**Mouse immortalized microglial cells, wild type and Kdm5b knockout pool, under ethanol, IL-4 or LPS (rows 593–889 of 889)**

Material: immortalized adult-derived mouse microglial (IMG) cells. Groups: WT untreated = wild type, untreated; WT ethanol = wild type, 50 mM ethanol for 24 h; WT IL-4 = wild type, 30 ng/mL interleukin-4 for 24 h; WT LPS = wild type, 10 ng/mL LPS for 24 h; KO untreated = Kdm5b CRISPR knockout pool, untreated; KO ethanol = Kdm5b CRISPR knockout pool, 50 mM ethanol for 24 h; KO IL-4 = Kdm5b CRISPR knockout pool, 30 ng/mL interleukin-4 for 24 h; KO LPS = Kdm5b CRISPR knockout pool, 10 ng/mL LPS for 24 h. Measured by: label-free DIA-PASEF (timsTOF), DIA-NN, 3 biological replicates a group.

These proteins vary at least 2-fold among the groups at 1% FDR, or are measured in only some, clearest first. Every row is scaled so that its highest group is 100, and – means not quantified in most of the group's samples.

gene	protein id	protein	WT untreated	WT ethanol	WT IL-4	WT LPS	KO untreated	KO ethanol	KO IL-4	KO LPS
Emc6	Q9CQW0	ER membrane protein complex subunit 6	100	85	35	65	65	61	31	45
Daglb	Q91WC9	Diacylglycerol lipase-beta	87	100	71	55	77	70	63	42
Rab3d	P35276	Ras-related protein Rab-3D	100	86	83	66	82	86	89	47
Zfp362	B1ASA5	Zinc finger protein 362	81	78	78	35	72	100	74	–
Slc25a35	Q5SWT3	Solute carrier family 25 member 35	78	100	56	58	69	73	48	–
Ndufb9	Q9CQJ8	NADH dehydrogenase [ubiquinone] 1 beta subcomplex subunit 9	85	94	87	50	88	100	88	72
Smarca2	Q6DIC0	SWI/SNF-related matrix-associated actin-dependent regulator of chromatin subfamily A member 2	81	88	76	48	90	100	74	60
Rusc2	Q80U22	AP-4 complex accessory subunit RUSC2	47	43	49	95	50	48	57	100
Stx11	Q9D3G5	Syntaxin-11	32	36	–	100	33	–	–	79
Jun	P05627	Transcription factor Jun	33	35	59	73	46	51	50	100
Rffl	Q6ZQM0	E3 ubiquitin-protein ligase rififylin	48	76	35	79	69	67	39	100
Bckdha	P50136	2-oxoisovalerate dehydrogenase subunit alpha, mitochondrial	100	96	65	55	91	85	83	46
Rab31	Q921E2	Ras-related protein Rab-31	100	96	82	60	73	76	73	50
Pmm1	O35621	Phosphomannomutase 1	67	56	82	100	51	50	82	95
Slc35f6	Q8VE96	Solute carrier family 35 member F6	92	100	60	69	69	61	55	35
Trim13	Q9CYB0	E3 ubiquitin-protein ligase TRIM13	51	55	48	92	61	59	48	100
Dglucy	Q8BH86	D-glutamate cyclase, mitochondrial	90	100	66	62	85	66	59	43
Slfn5	Q8CBA2	Schlafen family member 5	–	–	–	100	–	–	–	42
Rybp	Q8CCI5	RING1 and YY1-binding protein	56	51	49	91	56	42	46	100
Tmsb4x	P20065	Thymosin beta-4	59	86	50	100	49	50	26	64
Ptafr	Q62035	Platelet-activating factor receptor	56	55	36	100	49	41	32	81
Tanc2	A2A690	Protein TANC2	43	38	100	55	44	50	90	59
Mthfr	Q9WU20	Methylenetetrahydrofolate reductase (NADPH)	49	49	53	100	45	49	50	60
Arsb	P50429	Arylsulfatase B	93	81	100	57	57	69	70	41
Fblim1	Q71FD7	Filamin-binding LIM protein 1	84	100	76	59	73	68	63	42
Pdp1	Q3UV70	[Pyruvate dehydrogenase [acetyl-transferring]]-phosphatase 1, mitochondrial	90	100	74	55	74	72	73	45
Grpel2	O88396	GrpE protein homolog 2, mitochondrial	44	51	81	80	54	63	71	100
Plcb4	Q91UZ1	1-phosphatidylinositol 4,5-bisphosphate phosphodiesterase	46	38	–	100	33	65	43	98
Cmbl	Q8R1G2	Carboxymethylenebutenolidase homolog	100	100	95	60	54	63	56	40
Ndufa11	Q9D8B4	NADH dehydrogenase [ubiquinone] 1 alpha subcomplex subunit 11	64	58	100	32	55	84	92	63
Lacc1	Q8BZT9	Purine nucleoside phosphorylase LACC1	55	54	67	100	49	57	54	85
Pacs2	Q3V3Q7	Phosphofurin acidic cluster sorting protein 2	97	100	89	76	89	77	73	46
Pol	P10400	Retrovirus-related Pol polyprotein	48	50	61	66	65	81	73	100
Pcnp	Q6P8I4	PEST proteolytic signal-containing nuclear protein	35	33	65	100	42	34	59	65
Fsd1l	Q8BYN5	FSD1-like protein	71	72	81	100	54	42	61	70
Lpl	P11152	Lipoprotein lipase	96	100	100	51	65	74	73	49
Cadm1	Q8R5M8	Cell adhesion molecule 1	85	100	74	54	80	73	60	39
Smpd1	Q04519	Sphingomyelin phosphodiesterase	100	98	97	66	78	76	82	45
Galc	P54818	Galactocerebrosidase	100	96	97	61	68	68	72	46
D2hgdh	Q8CIM3	D-2-hydroxyglutarate dehydrogenase, mitochondrial	81	79	82	48	82	100	93	49
Btg1	P62325	Protein BTG1	91	82	52	100	75	64	36	61
Numb	Q9QZS3	Protein numb homolog	97	100	65	72	71	67	62	44
Plekhm3	Q8BM47	Pleckstrin homology domain-containing family M member 3	56	53	43	100	48	46	54	87
Ezr	P26040	Ezrin	53	54	62	100	49	50	57	90
Tgfbr1	Q64729	TGF-beta receptor type-1	97	100	65	51	80	94	60	50
Ptp4a1	Q63739	Protein tyrosine phosphatase type IVA 1	81	100	78	53	69	69	71	44
Smpdl3a	P70158	Cyclic GMP-AMP phosphodiesterase SMPDL3A	76	74	100	33	28	52	32	28
Dpep2	Q8C255	Dipeptidase 2	81	100	56	38	62	83	36	–
Adam8	Q05910	Disintegrin and metalloproteinase domain-containing protein 8	76	93	100	86	50	57	82	66
Epsti1	Q8VDI1	Epithelial-stromal interaction protein 1	39	45	28	100	27	34	31	73
Syne3	Q4FZC9	Nesprin-3	77	100	93	60	72	63	73	44
Ctso	Q8BM88	Cathepsin O	84	100	94	53	66	65	76	49
Ctss	O70370	Cathepsin S	100	99	89	65	76	73	65	45
Basp1	Q91XV3	Brain acid soluble protein 1	54	83	36	100	49	35	28	59
Dck	P43346	Deoxycytidine kinase	59	59	66	100	50	51	58	71
Ski	Q60698	Ski oncogene	65	71	100	39	63	66	99	68
Myadm	O35682	Myeloid-associated differentiation marker	61	64	56	100	46	41	47	59
Ndufa8	Q9DCJ5	NADH dehydrogenase [ubiquinone] 1 alpha subcomplex subunit 8	82	100	77	48	84	79	72	58
Tmem19	Q91W52	Transmembrane protein 19	95	100	77	58	79	58	64	41
Sdhc	Q9CZB0	Succinate dehydrogenase cytochrome b560 subunit, mitochondrial	93	100	64	52	86	76	60	46
Gdi1	P50396	Rab GDP dissociation inhibitor alpha	69	69	54	100	51	48	42	69
Ugcg	O88693	Ceramide glucosyltransferase	55	47	61	87	65	62	70	100
Stard5	Q9EPQ7	StAR-related lipid transfer protein 5	53	52	45	100	48	50	42	84
Dhrs9	Q58NB6	Dehydrogenase/reductase SDR family member 9	49	50	100	86	40	37	70	–
Riok3	Q9DBU3	Serine/threonine-protein kinase RIO3	49	48	60	100	46	55	64	97
Ing4	Q8C0D7	Inhibitor of growth protein 4	88	74	98	56	90	94	100	44
Ndrg1	Q62433	Protein NDRG1	86	100	55	64	75	74	52	43
Trmt10a	Q8C1Z8	tRNA methyltransferase 10 homolog A	54	47	60	76	64	55	67	100
Clec4a3	Q8JZX6	C-type lectin domain family 4, member a3	37	47	100	–	–	–	96	–
Plgrkt	Q9D3P8	Plasminogen receptor (KT)	68	89	95	49	59	76	100	47
Slc6a8	Q8VBW1	Sodium- and chloride-dependent creatine transporter 1	57	49	67	100	55	47	70	84
Blnk	Q9QUN3	B-cell linker protein	57	52	63	100	44	59	51	100
Mapk3	Q63844	Mitogen-activated protein kinase 3	100	91	74	68	71	81	60	44
Tlr3	Q99MB1	Toll-like receptor 3	63	71	60	100	56	57	49	70
Wdr90	Q6ZPG2	WD repeat-containing protein 90	89	81	75	49	92	100	73	44
Zwint	Q9CQU5	Outer kinetochore KNL1 complex subunit ZWINT	53	66	96	47	36	51	76	100
Gask1b	Q3UPI1	Golgi-associated kinase 1B	45	41	100	–	42	52	93	–
Junb	P09450	Transcription factor JunB	36	33	44	100	34	32	35	98
Cstb	Q62426	Cystatin-B	65	74	62	100	57	55	48	67
Tlr4	Q9QUK6	Toll-like receptor 4	73	74	100	44	62	72	81	48
Rab32	Q9CZE3	Ras-related protein Rab-32	84	100	55	96	77	65	48	66
Rnf114	Q9ET26	E3 ubiquitin-protein ligase RNF114	68	70	58	100	58	64	45	72
Cast	P51125	Calpastatin	46	60	61	100	47	45	47	72
Ndufa1	O35683	NADH dehydrogenase [ubiquinone] 1 alpha subcomplex subunit 1	82	100	72	54	94	71	89	47
Prkra	Q9WTX2	Interferon-inducible double-stranded RNA-dependent protein kinase activator A	86	100	71	72	69	67	58	42
Tmem263	Q9DAM7	Transmembrane protein 263	45	37	71	50	59	87	100	98
Irf2bpl	Q8K3X4	Probable E3 ubiquitin-protein ligase IRF2BPL	65	70	67	100	67	63	45	85
Cd44	P15379	CD44 antigen	65	70	67	100	50	42	58	53
Phf19	Q9CXG9	PHD finger protein 19	63	65	56	100	36	35	50	77
Rnf13	O54965	E3 ubiquitin-protein ligase RNF13	80	100	64	60	56	56	47	46
Nrm	Q8VC65	Nurim	87	77	73	42	100	85	76	44
Edil3	O35474	EGF-like repeat and discoidin I-like domain-containing protein 3	85	98	100	68	57	70	81	38
Zmynd19	Q9CQG3	Zinc finger MYND domain-containing protein 19	44	48	82	71	58	65	100	84
Hacl1	Q9QXE0	2-hydroxyacyl-CoA lyase 1	95	100	64	48	87	84	58	31
Tma16	Q9CR02	Translation machinery-associated protein 16	48	46	52	97	52	63	60	100
Triobp	Q99KW3	TRIO and F-actin-binding protein	61	64	54	100	49	42	50	57
Ntaq1	Q80WB5	Protein N-terminal glutamine amidohydrolase	87	81	42	100	68	58	36	77
Endog	O08600	Endonuclease G, mitochondrial	61	50	73	46	68	77	100	59
Lztfl1	Q9JHQ5	Leucine zipper transcription factor-like protein 1	46	52	39	100	41	38	34	54
Slc31a1	Q8K211	High affinity copper uptake protein 1	50	60	56	100	53	47	50	84
Znrf1	Q91V17	E3 ubiquitin-protein ligase ZNRF1	60	67	49	75	60	52	42	100
Tmem219	Q9D123	Insulin-like growth factor-binding protein 3 receptor	65	69	49	100	62	–	37	81
Vmn2r36	K7N741	Vomeronasal 2, receptor 36	–	–	77	29	88	76	90	100
Inpp5a	Q7TNC9	Inositol polyphosphate-5-phosphatase A	70	69	100	44	52	55	67	39
Rnf130	Q8VEM1	E3 ubiquitin-protein ligase RNF130	100	97	100	66	83	86	97	47
Traf3	Q60803	TNF receptor-associated factor 3	53	63	50	100	54	53	47	96
Serinc3	Q9QZI9	Serine incorporator 3	85	94	91	41	75	100	73	48
Slc20a1	Q61609	Sodium-dependent phosphate transporter 1	48	44	58	91	53	56	51	100
Tifa	Q793I8	TRAF-interacting protein with FHA domain-containing protein A	85	100	57	64	66	98	47	46
Paox	Q8C0L6	Peroxisomal N(1)-acetyl-spermine/spermidine oxidase	88	93	100	53	81	91	89	45
Jund	P15066	Transcription factor JunD	47	49	62	100	47	–	34	92
Btg3	P50615	Protein BTG3	41	35	92	83	64	72	83	100
Tax1bp3	Q9DBG9	Tax1-binding protein 3	100	100	74	74	66	66	67	45
Fundc1	Q9DB70	FUN14 domain-containing protein 1	100	91	67	55	83	85	90	49
Tacc3	Q9JJ11	Transforming acidic coiled-coil-containing protein 3	44	47	77	76	48	45	71	100
Psme2	P97372	Proteasome activator complex subunit 2	50	80	61	100	51	45	45	71
Nfkbib	Q60778	NF-kappa-B inhibitor beta	88	94	87	59	88	86	100	44
Nceh1	Q8BLF1	Neutral cholesterol ester hydrolase 1	94	100	70	79	72	59	64	50
Slc1a4	O35874	Neutral amino acid transporter A	36	31	64	81	43	39	58	100
Akr1c13	Q8VC28	Aldo-keto reductase family 1 member C13	80	100	70	72	71	60	48	59
Lmna	P48678	Prelamin-A/C	100	95	87	77	82	71	73	49
Bcl3	Q9Z2F6	B-cell lymphoma 3 protein homolog	–	–	–	100	35	–	–	64
Abi1	Q8CBW3	Abl interactor 1	64	77	73	100	53	51	50	74
Cd63	P41731	CD63 antigen	99	98	85	100	46	52	51	58
Mitd1	Q8VDV8	MIT domain-containing protein 1	50	52	59	100	48	55	55	83
Chchd4	Q8VEA4	Mitochondrial intermembrane space import and assembly protein 40	63	100	49	95	71	59	32	55
Gamt	O35969	Guanidinoacetate N-methyltransferase	100	82	94	53	71	76	72	38
Slc43a2	Q8CGA3	Large neutral amino acids transporter small subunit 4	99	100	82	60	74	85	61	50
Dynll2	Q9D0M5	Dynein light chain 2, cytoplasmic	61	100	35	67	80	49	33	60
Sgms1	Q8VCQ6	Phosphatidylcholine:ceramide cholinephosphotransferase 1	56	67	100	58	62	53	75	41
Slc38a2	Q8CFE6	Sodium-coupled neutral amino acid symporter 2	53	45	60	71	59	54	73	100
Tmem144	Q8VEH0	Transmembrane protein 144	80	83	99	46	82	91	100	44
Trim14	Q8BVW3	Tripartite motif-containing protein 14	76	100	61	93	58	53	48	51
Cpne2	P59108	Copine-2	55	59	54	100	35	47	50	83
Atg4a	Q8C9S8	Cysteine protease ATG4A	54	46	76	79	55	72	61	100
Tmod1	P49813	Tropomodulin-1	100	100	76	66	73	66	67	44
Pbxip1	Q3TVI8	Pre-B-cell leukemia transcription factor-interacting protein 1	73	100	72	64	77	76	64	42
Slc6a12	P31651	Sodium- and chloride-dependent betaine transporter	49	45	51	100	34	38	46	64
Arsg	Q3TYD4	Arylsulfatase G	69	74	58	44	92	100	57	79
Psme3ip1	Q91WE2	PSME3-interacting protein	44	51	74	93	58	53	68	100
Slc9a7	Q8BLV3	Sodium/hydrogen exchanger 7	84	100	88	38	71	97	81	52
Pcdh7	A0A0A6YY83	Protocadherin 7	52	69	64	100	48	41	59	58
Hint2	Q9D0S9	Adenosine 5'-monophosphoramidase HINT2	86	100	80	56	58	62	55	43
Zmat5	Q9CQR5	Zinc finger matrin-type protein 5	93	100	89	84	98	94	33	83
Ckb	Q04447	Creatine kinase B-type	86	100	64	91	66	53	52	43
Znf710	Q3U288	Zinc finger protein 710	85	93	87	49	78	100	84	52
Ndufs5	Q99LY9	NADH dehydrogenase [ubiquinone] iron-sulfur protein 5	75	100	74	42	83	72	58	47
Znf706	Q9D115	Zinc finger protein 706	93	100	37	60	78	65	35	47
Tubb2b	Q9CWF2	Tubulin beta-2B chain	55	53	36	100	–	–	–	46
Maskbp3	F6RUI8	Multiple ankyrin repeats single KH domain-binding protein 3	32	45	44	100	34	37	61	72
Tapbpl	Q8VD31	Tapasin-related protein	55	58	57	100	48	48	54	62
Slc25a37	Q920G8	Mitoferrin-1	39	45	–	100	–	–	–	68
Ttyh3	Q6P5F7	Protein tweety homolog 3	93	83	100	46	76	79	84	42
Pgap1	Q3UUQ7	GPI inositol-deacylase	86	89	83	50	60	100	61	46
Apobr	Q8VBT6	Apolipoprotein B receptor	62	75	42	100	51	39	38	47
Cdk19	Q8BWD8	Cyclin-dependent kinase 19	84	98	100	42	65	77	64	41
Alox5ap	P30355	Arachidonate 5-lipoxygenase-activating protein	98	83	76	54	75	100	72	43
Lrmda	Q9D9B4	Leucine-rich melanocyte differentiation-associated protein	83	100	41	87	83	75	45	70
Ndufb7	Q9CR61	NADH dehydrogenase [ubiquinone] 1 beta subcomplex subunit 7	75	100	74	51	79	80	64	46
Atp5mc1	Q9CR84	ATP synthase F(0) complex subunit C1, mitochondrial	37	49	97	62	54	73	100	81
Slc16a10	Q3U9N9	Monocarboxylate transporter 10	59	54	60	100	50	58	58	94
Macrod1	Q922B1	ADP-ribose glycohydrolase MACROD1	80	100	53	57	89	55	50	37
Maco1	Q7TQE6	Macoilin	50	56	100	69	43	67	87	87
Dguok	Q9QX60	Deoxyguanosine kinase, mitochondrial	71	100	90	61	62	69	66	46
Spty2d1	Q68FG3	Protein SPT2 homolog	46	53	57	79	48	44	54	100
Rit1	P70426	GTP-binding protein Rit1	44	37	54	100	35	57	59	83
Akr7a2	Q8CG76	Aflatoxin B1 aldehyde reductase member 2	96	95	62	57	100	80	66	46
Cd151	O35566	CD151 antigen	92	92	100	60	72	65	85	42
Plekhh3	Q8VCE9	Pleckstrin homology domain-containing family H member 3	–	34	41	76	43	65	41	100
Nckap5l	Q6GQX2	Nck-associated protein 5-like	44	53	72	97	59	54	65	100
S100a11	P50543	Protein S100-A11	94	100	76	77	49	66	47	60
Zmiz2	Q8CIE2	Zinc finger MIZ domain-containing protein 2	47	62	77	91	72	65	83	100
Mettl17	Q3U2U7	Ribosome assembly protein METTL17, mitochondrial	83	79	73	47	96	89	100	62
Syngr1	O55100	Synaptogyrin-1	99	100	77	53	96	82	75	47
Rara	P11416	Retinoic acid receptor alpha	39	35	67	–	52	40	100	–
Snapc4	Q8BP86	snRNA-activating protein complex subunit 4	47	50	75	70	51	72	76	100
Csad	Q9DBE0	Cysteine sulfinic acid decarboxylase	77	75	100	53	77	99	100	49
Trim34a	Q99PP6	E3 ubiquitin-protein ligase TRIM34A	–	35	–	100	–	–	–	–
Parp16	Q7TMM8	Protein mono-ADP-ribosyltransferase PARP16	56	46	38	87	56	56	44	100
Smad3	Q8BUN5	Mothers against decapentaplegic homolog 3	66	60	54	47	82	100	62	63
Fer1l4	A3KGK3	Fer-1-like protein 4	71	67	68	100	52	36	42	88
Dhcr24	Q8VCH6	Delta(24)-sterol reductase	100	92	80	48	–	–	–	–
Chchd5	Q9CQP3	Coiled-coil-helix-coiled-coil-helix domain-containing protein 5	88	100	48	58	71	66	50	46
Cd109	Q8R422	CD109 antigen	95	76	99	39	79	93	100	56
Abcc3	B2RX12	ATP-binding cassette sub-family C member 3	84	100	60	68	52	61	45	42
Sulf2	Q8CFG0	Extracellular sulfatase Sulf-2	100	100	90	74	80	96	91	37
Ndufa13	Q9ERS2	NADH dehydrogenase [ubiquinone] 1 alpha subcomplex subunit 13	84	100	76	50	77	69	74	43
Cd33	Q63994	Myeloid cell surface antigen CD33	57	74	45	46	71	100	59	54
Ctsf	Q9R013	Cathepsin F	99	100	91	47	79	97	80	–
Aph1c	Q9DCZ9	Putative gamma-secretase subunit APH-1C	79	100	68	59	66	58	61	44
Ocrl	Q6NVF0	Inositol polyphosphate 5-phosphatase OCRL	67	69	56	100	48	55	52	73
Nme4	Q9WV84	Nucleoside diphosphate kinase, mitochondrial	100	99	72	65	85	66	73	43
Septin6	Q9R1T4	Septin-6	72	74	73	48	82	100	93	58
Lrpap1	P55302	Alpha-2-macroglobulin receptor-associated protein	81	100	62	68	64	47	47	46
Rgs1	Q9JL25	Regulator of G-protein signaling 1	68	85	50	100	73	35	–	99
Rabac1	Q9Z0S9	Prenylated Rab acceptor protein 1	99	100	79	63	83	67	68	48
Prrc2a	Q7TSC1	Protein PRRC2A	47	52	61	100	55	44	54	84
Slc38a1	Q8K2P7	Sodium-coupled neutral amino acid symporter 1	61	50	72	91	60	52	74	100
Nme3	Q9WV85	Nucleoside diphosphate kinase 3	86	100	72	59	82	72	74	47
Noct	O35710	Nocturnin	68	56	69	100	67	47	77	78
Tpd52	Q62393	Tumor protein D52	100	93	88	100	73	78	48	94
Eaf1	Q9D4C5	ELL-associated factor 1	41	45	47	82	48	61	40	100
Ipp	P28575	Actin-binding protein IPP	65	67	68	44	65	83	100	54
Cd37	Q61470	Leukocyte antigen CD37	93	98	98	69	75	93	100	50
Fkbp9	Q9Z247	Peptidyl-prolyl cis-trans isomerase FKBP9	47	41	71	77	80	99	100	84
Aldh5a1	Q8BWF0	Succinate-semialdehyde dehydrogenase, mitochondrial	92	100	74	62	71	97	79	41
Fcgr3	P08508	Low affinity immunoglobulin gamma Fc region receptor III	48	63	86	89	51	61	79	100
Cflar	O35732	CASP8 and FADD-like apoptosis regulator	–	55	–	100	45	44	–	61
Nob1	Q8BW10	RNA-binding protein NOB1	56	52	100	69	48	76	91	96
Ndufa2	Q9CQ75	NADH dehydrogenase [ubiquinone] 1 alpha subcomplex subunit 2	78	100	93	46	91	92	82	52
Kctd12b	Q8C7J6	Potassium channel tetramerisation domain-containing 12b	86	87	57	45	60	100	59	50
Tent4a	Q6PB75	Terminal nucleotidyltransferase 4A	48	48	76	70	60	63	73	100
Rgn	Q64374	Regucalcin	75	100	66	56	73	84	–	40
Stat5a	P42230	Signal transducer and activator of transcription 5A	61	50	74	43	56	79	100	63
Rcn2	Q8BP92	Reticulocalbin-2	69	100	72	51	60	52	59	46
Rilpl2	Q99LE1	RILP-like protein 2	55	75	53	100	47	51	46	80
Tnfrsf26	P83626	Tumor necrosis factor receptor superfamily member 26	44	64	54	100	42	48	57	74
Hif1a	Q61221	Hypoxia-inducible factor 1-alpha	58	46	48	81	40	49	59	100
Tmem63a	Q91YT8	Mechanosensitive cation channel TMEM63A	96	100	80	91	67	54	68	47
Apobec1	P51908	C->U-editing enzyme APOBEC-1	100	90	84	42	63	98	77	49
Reps2	Q80XA6	RalBP1-associated Eps domain-containing protein 2	71	75	100	44	72	94	67	60
Lsp1	P19973	Lymphocyte-specific protein 1	87	93	50	62	100	77	71	42
Fcer1g	P20491	High affinity immunoglobulin epsilon receptor subunit gamma	66	93	44	100	72	63	54	83
Abca6	Q8K441	ATP-binding cassette sub-family A member 6	43	44	100	–	51	59	38	–
Tmem109	Q3UBX0	Voltage-gated monoatomic cation channel TMEM109	62	56	72	42	100	91	82	80
Osgepl1	Q6PEB4	tRNA N6-adenosine threonylcarbamoyltransferase, mitochondrial	59	56	63	41	60	100	99	91
Tbrg1	Q3UB74	Transforming growth factor beta regulator 1	43	49	77	76	59	71	76	100
Cbr2	P08074	Carbonyl reductase [NADPH] 2	74	65	100	57	–	–	43	–
Hspa1b/Hspa1a	P17879	Heat shock 70 kDa protein 1B	70	62	80	100	49	51	56	71
Tmem104	Q3TB48	Transmembrane protein 104	76	100	82	76	70	68	59	48
Card19	Q9D1I2	Caspase recruitment domain-containing protein 19	77	100	63	94	65	61	43	61
Nxt2	Q3UNA4	NTF2-related export protein 2	84	79	–	59	100	59	49	–
Dynlt3	P56387	Dynein light chain Tctex-type 3	83	100	61	60	66	49	42	48
Selenos	Q9BCZ4	Selenoprotein S	39	55	56	100	56	43	54	77
Rnf170	Q8CBG9	E3 ubiquitin-protein ligase RNF170	77	100	64	59	78	75	50	52
Ube2f	Q9CY34	NEDD8-conjugating enzyme UBE2F	62	74	47	100	73	63	47	93
Mdp1	Q9D967	Magnesium-dependent phosphatase 1	100	97	57	57	88	79	77	39
Lst1	O08843	Leukocyte-specific transcript 1 protein	76	95	69	100	76	68	44	57
Dhrsx	Q8VBZ0	Polyprenol dehydrogenase	94	100	74	76	79	71	56	46
Plekho2	Q8K124	Pleckstrin homology domain-containing family O member 2	78	84	71	100	61	49	50	54
Dock9	Q8BIK4	Dedicator of cytokinesis protein 9	53	40	73	41	76	100	88	61
Rbfa	Q6P3B9	Putative ribosome-binding factor A, mitochondrial	80	95	65	49	100	68	65	49
Csnk1g2	Q8BVP5	Casein kinase I isoform gamma-2	86	84	72	46	84	100	79	72
Hadh	Q61425	Hydroxyacyl-coenzyme A dehydrogenase, mitochondrial	85	74	85	50	84	100	99	56
Rrp15	Q9CYX7	RRP15-like protein	55	49	78	57	70	77	99	100
Cbx6	Q9DBY5	Chromobox protein homolog 6	85	69	100	46	77	86	98	60
Fahd1	Q8R0F8	Oxaloacetate tautomerase FAHD1, mitochondrial	100	100	77	66	99	74	64	49
Tmem205	Q91XE8	Transmembrane protein 205	100	100	68	69	83	73	72	43
Plekhg3	Q4VAC9	Pleckstrin homology domain-containing family G member 3	75	90	98	100	56	–	54	49
Tmem131l	Q3U3D7	Transmembrane protein 131-like	89	84	100	48	85	99	91	71
Agrn	A2ASQ1	Agrin	–	–	–	100	–	–	–	46
Brpf3	B2KF05	Bromodomain and PHD finger-containing protein 3	66	69	57	48	88	59	100	47
Cox20	Q9D7J4	Cytochrome c oxidase assembly protein COX20, mitochondrial	83	100	61	56	87	56	64	44
Slc7a1	Q09143	High affinity cationic amino acid transporter 1	66	49	90	66	60	72	100	94
Rnf216	P58283	E3 ubiquitin-protein ligase RNF216	69	69	84	49	84	99	100	57
Acsl6	Q91WC3	Long-chain-fatty-acid--CoA ligase 6	49	53	60	100	45	53	49	61
Knl1	Q66JQ7	Outer kinetochore KNL1 complex subunit KNL1	59	48	76	59	65	74	100	79
Naaa	Q9D7V9	N-acylethanolamine-hydrolyzing acid amidase	94	85	100	52	61	69	80	48
Tmem164	Q6PHN7	Transmembrane protein 164	68	72	63	100	64	55	49	73
Fdft1	P53798	Squalene synthase	92	100	67	69	87	62	55	48
Slc12a4	Q9JIS8	Solute carrier family 12 member 4	68	63	70	100	50	63	56	96
Mrpl20	Q9CQL4	Large ribosomal subunit protein bL20m	44	93	66	44	100	70	86	77
Gga2	Q6P5E6	ADP-ribosylation factor-binding protein GGA2	67	70	72	100	61	46	53	87
Wbp4	Q61048	WW domain-binding protein 4	52	43	96	48	50	66	100	82
Ptov1	Q91VU8	Prostate tumor-overexpressed gene 1 protein homolog	79	79	84	50	77	92	100	46
Lpin1	Q91ZP3	Phosphatidate phosphatase LPIN1	91	54	81	43	98	100	93	–
Nucb1	Q02819	Nucleobindin-1	74	100	64	61	88	63	60	47
Mllt6	B1AR09	Myeloid/lymphoid or mixed-lineage leukemia	48	44	76	94	51	69	93	100
Q91WD4	Q91WD4	UPF0415 protein C7orf25 homolog	64	51	79	69	49	85	100	92
Dclre1c	Q8K4J0	Protein artemis	47	51	63	75	49	65	76	100
Psmd10	Q9Z2X2	26S proteasome non-ATPase regulatory subunit 10	49	57	51	79	48	62	49	100
Btd	Q8CIF4	Biotinidase	93	97	85	54	83	100	69	45
Q8VE95	Q8VE95	UPF0598 protein C8orf82 homolog	93	100	80	70	96	92	77	49
Lto1	Q8CH62	Protein LTO1 homolog	55	59	50	100	61	53	55	75
Khk	P97328	Ketohexokinase	95	84	93	61	83	100	70	46
Pnpla8	Q8K1N1	Calcium-independent phospholipase A2-gamma	90	90	86	55	58	100	62	49
Ggta1	P23336	N-acetyllactosaminide alpha-1,3-galactosyltransferase	78	92	64	100	69	68	47	56
Kctd13	Q8BGV7	BTB/POZ domain-containing adapter for CUL3-mediated RhoA degradation protein 1	88	50	–	100	73	87	–	97
Usp6nl	Q80XC3	USP6 N-terminal-like protein	100	91	50	72	94	76	47	74
Gm49368	A0A0R4J1B4	Integrin alpha-M	88	100	51	91	75	65	49	67
Mrps24	Q9CQV5	Small ribosomal subunit protein uS3m	74	100	53	69	85	69	55	49
Ei24	Q61070	Etoposide-induced protein 2.4	76	64	66	47	70	100	76	61
Sppl2a	Q9JJF9	Signal peptide peptidase-like 2A	48	56	61	100	49	67	58	97
Ppfia1	B2RXQ2	Ppfia1 protein	54	59	53	100	58	47	53	73
Ccl5	P30882	C-C motif chemokine 5	–	–	–	100	–	–	–	44
Psap	Q61207	Prosaposin	79	86	100	55	57	83	74	49
Nos2	P29477	Nitric oxide synthase, inducible	–	34	–	100	39	–	–	49
Lrp12	Q8BUJ9	Low-density lipoprotein receptor-related protein 12	50	64	58	96	54	50	57	100
Arf3	P61205	ADP-ribosylation factor 3	56	75	84	62	50	100	74	78
Taf1b	P97358	TATA box-binding protein-associated factor RNA polymerase I subunit B	62	49	77	66	65	74	83	100
Narf	Q9CYQ7	Nuclear prelamin A recognition factor	72	70	81	49	90	100	96	65
Myo5b	P21271	Unconventional myosin-Vb	48	46	–	59	40	100	–	–
Plekhh2	Q8C115	Pleckstrin homology domain-containing family H member 2	32	37	100	50	44	–	48	–
Lcn2	P11672	Neutrophil gelatinase-associated lipocalin	–	–	–	100	–	–	–	85
Il1b	P10749	Interleukin-1 beta	–	–	–	100	–	–	–	69
Saa3	P04918	Serum amyloid A-3 protein	–	–	–	92	–	–	–	100
Fpr1	P33766	fMet-Leu-Phe receptor	–	–	–	100	–	–	–	89